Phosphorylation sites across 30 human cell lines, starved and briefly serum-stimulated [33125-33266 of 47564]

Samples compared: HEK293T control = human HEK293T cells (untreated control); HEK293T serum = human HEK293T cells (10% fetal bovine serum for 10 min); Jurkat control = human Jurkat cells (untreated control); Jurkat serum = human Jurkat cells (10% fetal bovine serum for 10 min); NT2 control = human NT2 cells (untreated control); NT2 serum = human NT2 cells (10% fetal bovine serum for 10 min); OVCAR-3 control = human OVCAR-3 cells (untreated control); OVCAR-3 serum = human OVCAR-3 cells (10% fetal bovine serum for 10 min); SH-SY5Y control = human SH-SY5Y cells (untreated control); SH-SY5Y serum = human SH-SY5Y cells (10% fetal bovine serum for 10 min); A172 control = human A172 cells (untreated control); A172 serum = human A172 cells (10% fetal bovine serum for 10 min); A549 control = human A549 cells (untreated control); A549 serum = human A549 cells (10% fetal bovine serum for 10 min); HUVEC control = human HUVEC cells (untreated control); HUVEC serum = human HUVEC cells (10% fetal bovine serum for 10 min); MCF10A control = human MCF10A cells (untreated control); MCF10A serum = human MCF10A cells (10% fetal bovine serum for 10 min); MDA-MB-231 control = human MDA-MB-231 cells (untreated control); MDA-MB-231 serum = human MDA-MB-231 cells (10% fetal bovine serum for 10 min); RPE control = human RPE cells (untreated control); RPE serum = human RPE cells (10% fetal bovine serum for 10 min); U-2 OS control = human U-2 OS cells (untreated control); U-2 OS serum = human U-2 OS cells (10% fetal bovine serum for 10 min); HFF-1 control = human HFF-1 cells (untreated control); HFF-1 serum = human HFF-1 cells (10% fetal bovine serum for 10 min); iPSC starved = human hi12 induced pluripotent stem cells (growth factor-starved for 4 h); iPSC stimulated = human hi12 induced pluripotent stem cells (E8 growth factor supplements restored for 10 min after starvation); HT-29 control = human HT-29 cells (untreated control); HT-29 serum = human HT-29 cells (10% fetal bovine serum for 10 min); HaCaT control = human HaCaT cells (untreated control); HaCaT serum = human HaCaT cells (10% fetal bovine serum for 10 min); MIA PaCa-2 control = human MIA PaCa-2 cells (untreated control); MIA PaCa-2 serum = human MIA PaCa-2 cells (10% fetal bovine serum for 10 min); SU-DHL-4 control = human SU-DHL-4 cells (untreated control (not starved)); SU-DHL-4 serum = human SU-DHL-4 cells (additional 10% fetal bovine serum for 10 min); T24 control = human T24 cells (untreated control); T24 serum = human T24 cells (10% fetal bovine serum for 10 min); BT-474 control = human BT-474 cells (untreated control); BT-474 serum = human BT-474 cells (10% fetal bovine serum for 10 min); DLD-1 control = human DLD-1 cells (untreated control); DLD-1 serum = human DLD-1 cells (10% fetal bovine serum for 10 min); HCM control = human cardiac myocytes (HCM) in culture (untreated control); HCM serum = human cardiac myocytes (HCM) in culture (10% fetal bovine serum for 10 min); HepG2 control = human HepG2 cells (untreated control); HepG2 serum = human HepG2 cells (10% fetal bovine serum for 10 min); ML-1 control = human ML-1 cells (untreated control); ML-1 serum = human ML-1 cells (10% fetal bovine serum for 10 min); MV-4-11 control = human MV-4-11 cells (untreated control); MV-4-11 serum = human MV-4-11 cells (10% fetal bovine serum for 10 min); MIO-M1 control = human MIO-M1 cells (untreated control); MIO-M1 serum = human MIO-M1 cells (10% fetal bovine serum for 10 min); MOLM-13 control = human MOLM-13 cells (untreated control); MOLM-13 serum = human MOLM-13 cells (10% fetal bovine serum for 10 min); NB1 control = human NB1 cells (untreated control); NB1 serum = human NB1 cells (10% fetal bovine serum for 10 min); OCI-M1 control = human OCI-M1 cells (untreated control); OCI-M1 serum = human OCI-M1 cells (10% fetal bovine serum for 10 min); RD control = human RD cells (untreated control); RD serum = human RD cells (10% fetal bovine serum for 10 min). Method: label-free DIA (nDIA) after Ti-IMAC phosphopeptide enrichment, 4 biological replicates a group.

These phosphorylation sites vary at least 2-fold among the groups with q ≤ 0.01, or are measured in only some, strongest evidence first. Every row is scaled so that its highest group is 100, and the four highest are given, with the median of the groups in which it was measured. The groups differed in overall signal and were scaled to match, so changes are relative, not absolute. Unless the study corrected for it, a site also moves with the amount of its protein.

Transcription factor HES-1 (HES1 T24) [Q14469]: BT-474 serum (100), BT-474 control (97), DLD-1 serum (88), HEK293T control (82), median of 18 (38); E3 ubiquitin-protein ligase TRIP12 (TRIP12 S29) [Q14669]: Jurkat control (100), Jurkat serum (32), HaCaT control (26), HaCaT serum (26), median of 16 (12); Serine/threonine-protein kinase PRP4 homolog (PRP4K S606) [Q13523]: HaCaT serum (100), T24 serum (6), Jurkat control (5), MIA PaCa-2 serum (5), median of 8 (4); Nucleolar protein 4 (NOL4 S309) [O94818]: SH-SY5Y serum (100), NB1 serum (53), SH-SY5Y control (50), NB1 control (47), median of 6 (47); Ras-related protein Rab-34 (RAB34 Y247) [Q9BZG1]: MV-4-11 control (100), MV-4-11 serum (58), OVCAR-3 serum (31), OVCAR-3 control (12), median of 6 (12); WW domain-containing adapter protein with coiled-coil (WAC S96) [Q9BTA9]: SH-SY5Y serum (100), SH-SY5Y control (94), BT-474 control (83), NT2 control (80), median of 60 (33); Pleckstrin homology domain-containing family A member 5 (PLEKHA5 S474) [Q9HAU0]: iPSC starved (100), ML-1 serum (99), iPSC stimulated (83), U-2 OS serum (70), median of 30 (27); Dendrin (DDN S297) [O94850]: OCI-M1 control (100), OCI-M1 serum (79), NB1 serum (5), NB1 control (3); Transcription factor 4 (TCF4 S312) [P15884]: SH-SY5Y control (100), SH-SY5Y serum (69), OCI-M1 control (6), NB1 control (6), median of 6 (6); Probable ubiquitin carboxyl-terminal hydrolase MINDY-4 (MINDY4 T526) [Q4G0A6]: HaCaT serum (100), HEK293T control (95), NT2 control (83), BT-474 serum (68), median of 32 (34); Pleckstrin homology domain-containing family A member 6 (PLEKHA6 S693) [Q9Y2H5]: MCF10A serum (100), MCF10A control (<1); Thyroid hormone receptor-associated protein 3 (THRAP3 Y328) [Q9Y2W1]: MIO-M1 serum (100), MCF10A serum (42), BT-474 control (14), SU-DHL-4 control (13), median of 24 (5); Calcyclin-binding protein (CACYBP Y90) [Q9HB71]: SU-DHL-4 control (100), SU-DHL-4 serum (51), OCI-M1 control (39), OCI-M1 serum (31), median of 8 (13).
Plectin (PLEC T893) [Q15149]: MCF10A serum (100), MCF10A control (55), MIO-M1 serum (19), HFF-1 serum (18), median of 8 (11); AP-4 complex accessory subunit RUSC1 (RUSC1 S720) [Q9BVN2]: NB1 serum (100), NB1 control (96), MDA-MB-231 serum (77), MDA-MB-231 control (62), median of 6 (62); Polyadenylate-binding protein 4 (PABPC4 S32) [Q13310]: OCI-M1 control (100), OCI-M1 serum (85), iPSC stimulated (25), MOLM-13 serum (9), median of 10 (8); HMG domain-containing protein 3 (HMGXB3 S665) [Q12766]: RPE serum (100), RPE control (83), Jurkat serum (65), Jurkat control (61), median of 16 (38); Creatine kinase M-type (CKM S158) [P06732]: OCI-M1 serum (100), OCI-M1 control (96), MV-4-11 control (71), MV-4-11 serum (52), median of 12 (16); RelA-associated inhibitor (PPP1R13L Y211) [Q8WUF5]: iPSC stimulated (100), RD serum (92), HepG2 serum (90), SH-SY5Y control (74), median of 16 (25); Oxytocin receptor (OXTR S366) [P30559]: HFF-1 control (100), HFF-1 serum (78), RPE control (48), A172 control (42), median of 8 (42); Dual specificity testis-specific protein kinase 2 (TESK2 S381) [Q96S53]: HFF-1 control (100), HFF-1 serum (98), ML-1 serum (67), HepG2 serum (56), median of 18 (27); Leucine-rich repeat-containing protein 40 (LRRC40 S211) [Q9H9A6]: NT2 control (100), NT2 serum (94), HEK293T control (93), HEK293T serum (74), median of 12 (44); Gasdermin-D (GSDMD Y158) [P57764]: MV-4-11 control (100), MV-4-11 serum (98), HUVEC serum (61), HUVEC control (20), median of 6 (20); Tripartite motif-containing protein 2 (TRIM2 S529) [Q9C040]: NT2 control (100), NT2 serum (97), NB1 control (89), MIO-M1 control (87), median of 24 (49); Crk-like protein (CRKL Y127) [P46109]: BT-474 serum (100), BT-474 control (100), NB1 control (38), MOLM-13 serum (33), median of 10 (13); Keratinocyte differentiation factor 1 (KDF1 S158) [Q8NAX2]: MCF10A serum (100), HaCaT control (76), HaCaT serum (74), BT-474 control (70), median of 18 (49).
Interleukin-6 receptor subunit beta (IL6ST S853) [P40189]: HCM serum (100), HCM control (44), HUVEC serum (27), RPE control (6), median of 8 (5); U3 small nucleolar RNA-associated protein 25 homolog (UTP25 S186) [Q68CQ4]: NT2 serum (100), NT2 control (88), MIA PaCa-2 control (66), MOLM-13 serum (63), median of 24 (22); Homocysteine-responsive endoplasmic reticulum-resident ubiquitin-like domain member 2 protein (HERPUD2 S94) [Q9BSE4]: Jurkat serum (100), BT-474 control (66), SH-SY5Y control (49), Jurkat control (48), median of 16 (24); Phosphatidylinositide phosphatase SAC2 (INPP5F T261) [Q9Y2H2]: NB1 serum (100), RD serum (43), RD control (42), ML-1 control (33), median of 8 (10); Protein aurora borealis (BORA S41) [Q6PGQ7]: MOLM-13 serum (100), iPSC stimulated (95), MOLM-13 control (92), MV-4-11 serum (67), median of 16 (26); Lamina-associated polypeptide 2, isoform alpha (TMPO S480) [P42166]: SU-DHL-4 serum (100), SU-DHL-4 control (95), RD serum (48), RD control (44), median of 8 (15); Metal-response element-binding transcription factor 2 (MTF2 S488) [Q9Y483]: MOLM-13 serum (100), OCI-M1 serum (77), MOLM-13 control (56), Jurkat serum (56), median of 24 (23); LIM domain only protein 7 (LMO7 Y804) [Q8WWI1]: HFF-1 serum (100), MCF10A serum (88), MDA-MB-231 serum (58), MIO-M1 serum (42), median of 22 (15); FHF complex subunit HOOK interacting protein 2A (FHIP2A S571) [Q5W0V3]: MIO-M1 serum (100), MIO-M1 control (42), DLD-1 control (2), DLD-1 serum (1); Ubiquitin-like modifier-activating enzyme 7 (UBA7 S959) [P41226]: OCI-M1 serum (100), OCI-M1 control (100), MV-4-11 serum (29), MOLM-13 serum (23), median of 8 (20); Tyrosine--tRNA ligase, cytoplasmic (YARS1 Y388) [P54577]: SU-DHL-4 control (100), SU-DHL-4 serum (86), MV-4-11 serum (32), OCI-M1 serum (25), median of 8 (16); A-kinase anchor protein 3 (AKAP3 S208) [O75969]: NT2 serum (100), NT2 control (93), HEK293T control (46), RD serum (4), median of 6 (4); Fibronectin (FN1 S2440) [P02751]: HFF-1 control (100), HFF-1 serum (77), HCM serum (22), HCM control (13), median of 6 (13).
Probable bifunctional dTTP/UTP pyrophosphatase/methyltransferase protein (ASMTL S228) [O95671]: U-2 OS serum (100), RPE serum (89), RPE control (7), U-2 OS control (2); Isoaspartyl peptidase/L-asparaginase (ASRGL1 T32) [Q7L266]: NT2 control (100), HEK293T control (53), NT2 serum (51), MIO-M1 control (47), median of 10 (14); RNA-binding protein 39 (RBM39 S97) [Q14498]: SU-DHL-4 control (100), HT-29 control (98), HT-29 serum (96), MIA PaCa-2 serum (94), median of 60 (55); F-actin-capping protein subunit beta (CAPZB S192) [P47756]: RD control (100), MIO-M1 control (84), SU-DHL-4 serum (69), RD serum (68), median of 18 (30); Outer kinetochore KNL1 complex subunit KNL1 (KNL1 S1773) [Q8NG31]: HaCaT control (100), HaCaT serum (58), T24 serum (50), Jurkat control (39), median of 16 (23); Serine/threonine-protein kinase LATS1 (LATS1 S289) [O95835]: MIO-M1 control (100), DLD-1 control (88), HepG2 control (37), BT-474 control (29), median of 14 (10); NAC-alpha domain-containing protein 1 (NACAD T883) [O15069]: NB1 serum (100), NB1 control (95), SH-SY5Y serum (13), SH-SY5Y control (<1); Protein SLX4IP (SLX4IP T189) [Q5VYV7]: BT-474 serum (100), MV-4-11 control (91), HCM serum (83), MIO-M1 serum (71), median of 14 (18); Translationally-controlled tumor protein (TPT1 S46) [P13693]: iPSC stimulated (100), U-2 OS serum (71), OCI-M1 serum (41), A172 serum (37), median of 18 (15); Lysine-specific demethylase 4B (KDM4B T571) [O94953]: DLD-1 control (100), MCF10A control (82), A549 serum (58), A549 control (28), median of 12 (16); Caprin-2 (CAPRIN2 T544) [Q6IMN6]: NB1 serum (100), NB1 control (87), RPE serum (81), HCM serum (56), median of 18 (12); CREB-binding protein (CREBBP S2079) [Q92793]: HEK293T control (100), HEK293T serum (85), NT2 serum (35), T24 control (35), median of 12 (21); Sequestosome-1 (SQSTM1 S224) [Q13501]: A549 control (100), A172 serum (99), A172 control (66), HepG2 serum (63), median of 12 (32).
Cytosolic acyl coenzyme A thioester hydrolase (ACOT7 S341) [O00154]: Jurkat serum (100), Jurkat control (80), SH-SY5Y serum (64), SH-SY5Y control (42), median of 16 (16); Tripartite motif-containing protein 29 (TRIM29 Y93) [Q14134]: MCF10A serum (100), MCF10A control (55), HaCaT control (50), HaCaT serum (33), median of 8 (11); Angiogenic factor with G patch and FHA domains 1 (AGGF1 S17) [Q8N302]: Jurkat control (100), Jurkat serum (93), A172 serum (65), SH-SY5Y serum (61), median of 48 (23); Mannosyl-oligosaccharide 1,2-alpha-mannosidase IC (MAN1C1 S164) [Q9NR34]: NT2 control (100), HCM control (3), HCM serum (2), NT2 serum (<1); Caveolae-associated protein 2 (CAVIN2 S247) [O95810]: A172 control (100), A172 serum (1); Protein CBFA2T1 (RUNX1T1 T335) [Q06455]: HCM serum (100), HCM control (56), NB1 serum (2), NB1 control (<1); ATP-dependent DNA helicase Q5 (RECQL5 S858) [O94762]: SU-DHL-4 control (100), HaCaT control (100), HaCaT serum (87), SU-DHL-4 serum (78), median of 20 (20); Vasculin (GPBP1 S107) [Q86WP2]: HCM control (100), HEK293T control (94), HCM serum (81), HT-29 control (48), median of 10 (10); Rho GTPase-activating protein 27 (ARHGAP27 S481) [Q6ZUM4]: MV-4-11 control (100), MOLM-13 control (52), MOLM-13 serum (39), MV-4-11 serum (30), median of 10 (19); C-C chemokine receptor-like 2 (CCRL2 T321) [O00421]: HT-29 serum (100), HT-29 control (33), OCI-M1 control (2), OCI-M1 serum (<1); Protein PRRC2C (PRRC2C S295) [Q9Y520]: HFF-1 serum (100), RPE serum (40), NT2 control (17), iPSC stimulated (13), median of 12 (4); Zinc finger protein 165 (ZNF165 S13) [P49910]: DLD-1 control (100), OVCAR-3 serum (67), OVCAR-3 control (64), iPSC starved (60), median of 16 (26); Rap guanine nucleotide exchange factor 2 (RAPGEF2 S1313) [Q9Y4G8]: HUVEC control (100), RPE control (67), T24 control (30), U-2 OS control (29), median of 22 (10).
DEP domain-containing protein 1B (DEPDC1B S480) [Q8WUY9]: iPSC starved (100), SH-SY5Y control (58), HEK293T control (40), iPSC stimulated (28), median of 10 (18); Rab11 family-interacting protein 3 (RAB11FIP3 S538) [O75154]: HepG2 control (100), HepG2 serum (88), BT-474 control (29), HCM control (23), median of 10 (18); Apoptotic chromatin condensation inducer in the nucleus (ACIN1 S525) [Q9UKV3]: HepG2 serum (100), SU-DHL-4 serum (87), HepG2 control (74), MIA PaCa-2 serum (43), median of 24 (22); Rap guanine nucleotide exchange factor 1 (RAPGEF1 S349) [Q13905]: MV-4-11 serum (100), Jurkat control (72), MIO-M1 serum (60), MV-4-11 control (60), median of 18 (20); Homeobox protein Hox-B6 (HOXB6 S214) [P17509]: A172 serum (100), A172 control (67), DLD-1 serum (50), DLD-1 control (37), median of 10 (28); Microtubule-associated serine/threonine-protein kinase 4 (MAST4 S268) [O15021]: T24 serum (100), MCF10A serum (93), MCF10A control (85), HaCaT control (45), median of 12 (13); PH-interacting protein (PHIP T1523) [Q8WWQ0]: RD serum (100), RD control (89), ML-1 serum (23), MV-4-11 control (17), median of 6 (17); ADP-ribosylation factor-binding protein GGA2 (GGA2 T403) [Q9UJY4]: T24 control (100), DLD-1 control (41), RPE control (36), T24 serum (5), median of 8 (3); Histone-lysine N-methyltransferase NSD3 (NSD3 S571) [Q9BZ95]: SH-SY5Y serum (100), MOLM-13 control (81), OCI-M1 control (54), MOLM-13 serum (53), median of 20 (25); Vacuolar protein sorting-associated protein VTA1 homolog (VTA1 Y285) [Q9NP79]: SU-DHL-4 control (100), A549 serum (63), A549 control (60), A172 control (57), median of 14 (18); Protein DBF4 homolog A (DBF4 T535) [Q9UBU7]: SH-SY5Y control (100), SU-DHL-4 serum (95), Jurkat control (89), NT2 serum (75), median of 18 (35); Cyclin-L1 (CCNL1 S372) [Q9UK58]: SU-DHL-4 serum (100), SU-DHL-4 control (69), T24 serum (27), HEK293T control (22), median of 12 (13); Arf-GAP with coiled-coil, ANK repeat and PH domain-containing protein 2 (ACAP2 T336) [Q15057]: SU-DHL-4 control (100), SU-DHL-4 serum (46), RD serum (21), RD control (<1).
Serine/threonine-protein kinase 24 (STK24 S381) [Q9Y6E0]: DLD-1 serum (100), HT-29 serum (97), DLD-1 control (95), HT-29 control (91), median of 24 (27); Heterogeneous nuclear ribonucleoprotein A3 (HNRNPA3 T60) [P51991]: SU-DHL-4 control (100), SU-DHL-4 serum (83), MOLM-13 control (18), MOLM-13 serum (12), median of 6 (12); Serine/arginine repetitive matrix protein 2 (SRRM2 T1492) [Q9UQ35]: MIA PaCa-2 control (100), MIA PaCa-2 serum (95), SU-DHL-4 control (95), SU-DHL-4 serum (93), median of 60 (69); Zinc finger protein 264 (ZNF264 S150) [O43296]: MV-4-11 control (100), MV-4-11 serum (97), Jurkat serum (64), BT-474 control (62), median of 18 (42); Ubiquitin carboxyl-terminal hydrolase 35 (USP35 S553) [Q9P2H5]: OVCAR-3 control (100), OCI-M1 control (94), OVCAR-3 serum (67), OCI-M1 serum (57), median of 14 (19); Glutamine and serine-rich protein 1 (QSER1 S886) [Q2KHR3]: HaCaT serum (100), OVCAR-3 control (47), T24 serum (34), HaCaT control (33), median of 12 (18); TRAF family member-associated NF-kappa-B activator (TANK S126) [Q92844]: HT-29 control (100), HT-29 serum (47), MCF10A serum (9), ML-1 serum (9), median of 6 (9); Dedicator of cytokinesis protein 4 (DOCK4 Y1727) [Q8N1I0]: HUVEC control (100), HUVEC serum (69), OVCAR-3 control (38), ML-1 control (37), median of 10 (24); Membrane-associated guanylate kinase, WW and PDZ domain-containing protein 1 (MAGI1 S763) [Q96QZ7]: OVCAR-3 serum (100), OVCAR-3 control (<1); Forkhead box protein F1 (FOXF1 S291) [Q12946]: HFF-1 serum (100), HFF-1 control (91), U-2 OS serum (14), HUVEC serum (10), median of 6 (10); Poly(rC)-binding protein 2 (PCBP2 S90) [Q15366]: MV-4-11 serum (100), ML-1 serum (77), MV-4-11 control (58), ML-1 control (22), median of 6 (22); GRB2-associated-binding protein 1 (GAB1 Y242) [Q13480]: HepG2 serum (100), MCF10A serum (36), MCF10A control (12), HepG2 control (10), median of 6 (10); Mediator of RNA polymerase II transcription subunit 13 (MED13 S1043) [Q9UHV7]: U-2 OS control (100), BT-474 serum (35), BT-474 control (30), U-2 OS serum (18), median of 8 (10).
Zinc finger protein 638 (ZNF638 S614) [Q14966]: OCI-M1 control (100), iPSC starved (98), OCI-M1 serum (96), Jurkat control (61), median of 18 (35); Podocalyxin (PODXL S122) [O00592]: iPSC starved (100), iPSC stimulated (71), A172 control (65), A172 serum (38), median of 10 (19); Serine/threonine-protein kinase LATS1 (LATS1 Y300) [O95835]: MIO-M1 control (100), DLD-1 control (63), DLD-1 serum (58), RD control (50), median of 18 (19); mRNA decay activator protein ZFP36 (ZFP36 S93) [P26651]: MOLM-13 serum (100), MOLM-13 control (91), DLD-1 serum (90), MCF10A serum (70), median of 12 (39); Centrosomal protein of 89 kDa (CEP89 S77) [Q96ST8]: A172 serum (100), A172 control (99), MIO-M1 serum (65), MIO-M1 control (62), median of 14 (34); DENN domain-containing protein 1A (DENND1A T691) [Q8TEH3]: MV-4-11 serum (100), HFF-1 serum (65), HepG2 serum (58), MV-4-11 control (46), median of 12 (18); G protein-regulated inducer of neurite outgrowth 3 (GPRIN3 S751) [Q6ZVF9]: ML-1 serum (100), ML-1 control (42), NB1 serum (18), NB1 control (3), median of 6 (3); Rho GTPase-activating protein 42 (ARHGAP42 S600) [A6NI28]: ML-1 serum (100), RD serum (24), RD control (15), U-2 OS serum (5), median of 8 (5); Probable ATP-dependent RNA helicase DDX56 (DDX56 S124) [Q9NY93]: DLD-1 control (100), DLD-1 serum (88), HEK293T control (82), SU-DHL-4 serum (76), median of 22 (45); Protein AHNAK2 (AHNAK2 S3990) [Q8IVF2]: HCM control (100), HCM serum (74), MIO-M1 serum (12), RPE serum (3), median of 6 (3); Serine/threonine-protein kinase greatwall (MASTL T222) [Q96GX5]: Jurkat control (100), A549 control (76), Jurkat serum (73), NT2 control (70), median of 34 (31); Multiple PDZ domain protein (MPDZ S1078) [O75970]: MIO-M1 serum (100), MDA-MB-231 serum (70), OVCAR-3 serum (56), OVCAR-3 control (28), median of 12 (10); Homeobox protein TGIF2 (TGIF2 S174) [Q9GZN2]: NT2 control (100), BT-474 control (7), BT-474 serum (3), NT2 serum (<1).
Intermembrane lipid transfer protein VPS13D (VPS13D S1027) [Q5THJ4]: Jurkat serum (100), Jurkat control (66), HepG2 control (41), HepG2 serum (37), median of 22 (19); Calmodulin-regulated spectrin-associated protein 2 (CAMSAP2 T1279) [Q08AD1]: OVCAR-3 serum (100), HaCaT control (87), T24 serum (65), HEK293T control (65), median of 18 (20); Protein transport protein Sec31A (SEC31A S1101) [O94979]: HCM serum (100), HCM control (69), HepG2 serum (29), HUVEC serum (21), median of 6 (21); Regulator of G-protein signaling 19 (RGS19 S72) [P49795]: MOLM-13 control (100), MOLM-13 serum (77), SU-DHL-4 serum (63), SU-DHL-4 control (43), median of 12 (22); Plasma membrane ascorbate-dependent reductase CYBRD1 (CYBRD1 Y252) [Q53TN4]: RPE control (100), Jurkat control (81), RPE serum (40), SH-SY5Y serum (31), median of 6 (31); Neuroguidin (NGDN S214) [Q8NEJ9]: NT2 serum (100), A549 control (98), Jurkat serum (94), A549 serum (92), median of 24 (55); Bridging integrator 2 (BIN2 S277) [Q9UBW5]: MV-4-11 serum (100), MOLM-13 serum (91), MV-4-11 control (76), MOLM-13 control (70), median of 8 (20); H/ACA ribonucleoprotein complex subunit 2 (NHP2 S19) [Q9NX24]: Jurkat control (100), SU-DHL-4 control (43), SU-DHL-4 serum (32), Jurkat serum (31), median of 6 (31); RanBP2-like and GRIP domain-containing protein 4 (RGPD4 S86) [Q7Z3J3]: OCI-M1 control (100), OCI-M1 serum (76), ML-1 serum (47), ML-1 control (40), median of 10 (30); Epsin-3 (EPN3 S169) [Q9H201]: BT-474 control (100), OVCAR-3 control (92), OVCAR-3 serum (46), MCF10A serum (26), median of 8 (7); Transcription factor SOX-13 (SOX13 S324) [Q9UN79]: BT-474 control (100), BT-474 serum (75), HepG2 serum (58), NT2 control (35), median of 18 (21); Cyclin-dependent kinase 7 (CDK7 S164) [P50613]: HaCaT control (100), SU-DHL-4 control (79), HaCaT serum (71), SU-DHL-4 serum (62), median of 6 (62); Sodium/hydrogen exchanger 7 (SLC9A7 S693) [Q96T83]: T24 serum (100), MIA PaCa-2 serum (36), OVCAR-3 serum (4), MIA PaCa-2 control (2), median of 6 (2).
Beta/gamma crystallin domain-containing protein 1 (CRYBG1 S1172) [Q9Y4K1]: MCF10A serum (100), HFF-1 serum (57), MOLM-13 serum (38), HCM serum (37), median of 18 (20); Zinc finger protein AEBP2 (AEBP2 S210) [Q6ZN18]: Jurkat control (100), Jurkat serum (75), MV-4-11 control (26), HEK293T control (19), median of 12 (19); Netrin receptor UNC5C (UNC5C T466) [O95185]: SH-SY5Y control (100), SH-SY5Y serum (80), ML-1 serum (1), ML-1 control (1); Small ribosomal subunit protein eS17 (RPS17 T130) [P08708]: iPSC stimulated (100), iPSC starved (95), OVCAR-3 control (52), ML-1 control (49), median of 36 (22); Ensconsin (MAP7 S181) [Q14244]: A549 serum (100), A549 control (51), DLD-1 serum (37), OVCAR-3 serum (35), median of 8 (28); Retinoblastoma-associated protein (RB1 Y790) [P06400]: HUVEC serum (100), U-2 OS control (88), DLD-1 serum (74), A549 control (71), median of 32 (20); Centrosome and spindle pole-associated protein 1 (CSPP1 S747) [Q1MSJ5]: OCI-M1 control (100), OCI-M1 serum (91), Jurkat serum (58), Jurkat control (49), median of 14 (24); BUD13 homolog (BUD13 S185) [Q9BRD0]: Jurkat control (100), Jurkat serum (90), HaCaT control (73), HaCaT serum (47), median of 18 (17); Centromere protein F (CENPF S242) [P49454]: MIO-M1 serum (100), NT2 serum (92), BT-474 control (62), NT2 control (59), median of 30 (25); HAUS augmin-like complex subunit 6 (HAUS6 S728) [Q7Z4H7]: NT2 serum (100), SH-SY5Y serum (100), MOLM-13 serum (97), NT2 control (74), median of 16 (46); 182 kDa tankyrase-1-binding protein (TNKS1BP1 S1541) [Q9C0C2]: HFF-1 control (100), ML-1 control (19), MIO-M1 control (16), HFF-1 serum (6), median of 6 (6); Protocadherin Fat 1 (FAT1 S4314) [Q14517]: Jurkat serum (100), DLD-1 serum (87), Jurkat control (56), DLD-1 control (41), median of 8 (9); Lysine-specific demethylase 5A (KDM5A S1331) [P29375]: HT-29 serum (100), HepG2 control (89), HT-29 control (88), NT2 serum (84), median of 60 (59).
Anaphase-promoting complex subunit 1 (ANAPC1 T530) [Q9H1A4]: HCM serum (100), MOLM-13 control (91), BT-474 control (90), MOLM-13 serum (86), median of 60 (50); E3 ubiquitin-protein ligase HUWE1 (HUWE1 S2391) [Q7Z6Z7]: U-2 OS serum (100), OVCAR-3 serum (61), MOLM-13 serum (53), OCI-M1 serum (46), median of 10 (15); Microprocessor complex subunit DGCR8 (DGCR8 S434) [Q8WYQ5]: U-2 OS serum (100), DLD-1 serum (56), Jurkat serum (45), DLD-1 control (42), median of 8 (26); Calcium homeostasis endoplasmic reticulum protein (CHERP S830) [Q8IWX8]: HEK293T control (100), HT-29 serum (45), HT-29 control (31), HEK293T serum (24), median of 8 (6); Plastin-2 (LCP1 S243) [P13796]: HUVEC control (100), ML-1 serum (56), T24 serum (52), T24 control (50), median of 16 (22); Gamma-adducin (ADD3 S180) [Q9UEY8]: ML-1 control (100), ML-1 serum (77), HCM serum (63), HFF-1 serum (46), median of 16 (16); Bridge-like lipid transfer protein family member 1 (BLTP1 S3636) [Q2LD37]: MCF10A serum (100), OVCAR-3 control (86), HFF-1 control (85), ML-1 control (83), median of 28 (24); RNA cytidine acetyltransferase (NAT10 S679) [Q9H0A0]: MOLM-13 serum (100), MOLM-13 control (81), MCF10A control (60), MCF10A serum (53), median of 6 (53); Long-chain-fatty-acid--CoA ligase 1 (ACSL1 T671) [P33121]: MOLM-13 serum (100), MV-4-11 serum (97), MOLM-13 control (94), MV-4-11 control (63), median of 8 (37); Beta/gamma crystallin domain-containing protein 2 (CRYBG2 S363) [Q8N1P7]: DLD-1 serum (100), DLD-1 control (29), HaCaT control (5), HaCaT serum (2); DNA topoisomerase 1 (TOP1 S298) [P11387]: Jurkat serum (100), HepG2 control (84), Jurkat control (74), MIA PaCa-2 control (57), median of 16 (29); AP-4 complex accessory subunit RUSC1 (RUSC1 T350) [Q9BVN2]: NB1 control (100), NB1 serum (83), SH-SY5Y serum (5), SH-SY5Y control (2).